Metabolite profiles of Plasmodium falciparum-infected red blood cells after short treatment with 8TTE and reference antimalarials

Synchronised Plasmodium falciparum 3D7 parasites at about 24 hours after invasion were purified magnetically as infected human red blood cells. They were exposed for 2.5 hours to DMSO vehicle or to ten times the IC50 of one of four compounds. 8TTE is a mixture of eight triterpenic esters from the medicinal plant Keetia leucantha, proposed to inhibit the parasite aminopeptidase PfA-M17, which trims peptides released from digested hemoglobin. The comparison drugs were artemisinin, atovaquone (a mitochondrial cytochrome bc1 inhibitor) and chloroquine (which interferes with heme detoxification in the digestive vacuole).

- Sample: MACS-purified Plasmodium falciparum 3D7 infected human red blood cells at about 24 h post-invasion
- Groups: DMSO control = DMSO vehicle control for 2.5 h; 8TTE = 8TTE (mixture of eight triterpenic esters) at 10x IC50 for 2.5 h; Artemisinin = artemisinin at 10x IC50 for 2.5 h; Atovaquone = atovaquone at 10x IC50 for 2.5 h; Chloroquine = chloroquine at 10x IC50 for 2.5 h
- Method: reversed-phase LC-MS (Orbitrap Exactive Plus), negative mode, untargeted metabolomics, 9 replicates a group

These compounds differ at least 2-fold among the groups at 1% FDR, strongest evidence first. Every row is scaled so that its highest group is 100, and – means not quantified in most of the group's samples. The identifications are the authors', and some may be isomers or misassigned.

- Pro-Asp | DMSO control = 98, 8TTE = 16, Artemisinin = 10, Atovaquone = 100, Chloroquine = 63
- Pro-Glu | DMSO control = 100, 8TTE = 18, Artemisinin = 13, Atovaquone = 96, Chloroquine = 94
- Pro-Glu-Glu | DMSO control = 90, 8TTE = 14, Artemisinin = 12, Atovaquone = 74, Chloroquine = 100
- N-Acetylornithine | DMSO control = 92, 8TTE = 18, Artemisinin = 14, Atovaquone = 78, Chloroquine = 100
- N-Carbamoylaspartic acid | DMSO control = 23, 8TTE = 30, Artemisinin = 15, Atovaquone = 100, Chloroquine = 25
- Dihydroorotic acid | DMSO control = 11, 8TTE = 10, Artemisinin = 7, Atovaquone = 100, Chloroquine = 8
- Pipecolic acid | DMSO control = 83, 8TTE = 39, Artemisinin = 31, Atovaquone = 100, Chloroquine = 48
- Fumaric acid | DMSO control = 71, 8TTE = 56, Artemisinin = 39, Atovaquone = 100, Chloroquine = 78
- Orotic acid | DMSO control = 78, 8TTE = 37, Artemisinin = 32, Atovaquone = 100, Chloroquine = 57
- dTTP | DMSO control = 81, 8TTE = 76, Artemisinin = 76, Atovaquone = 44, Chloroquine = 100
- Glutathione | DMSO control = 40, 8TTE = 36, Artemisinin = 28, Atovaquone = 39, Chloroquine = 100

Short proline-containing peptides such as Pro-Asp and Pro-Glu, which are likely products of hemoglobin digestion, are much lower after 8TTE and artemisinin than in the vehicle control, and stay high after chloroquine. Dihydroorotate and N-carbamoylaspartate rise sharply only with atovaquone, as expected when mitochondrial electron transport can no longer support dihydroorotate dehydrogenase in pyrimidine synthesis. The extracts are whole infected red cells, so each metabolite may come from the host cell, the parasite or both. The samples in each group are described as technical replicates, so they may not be independent cultures.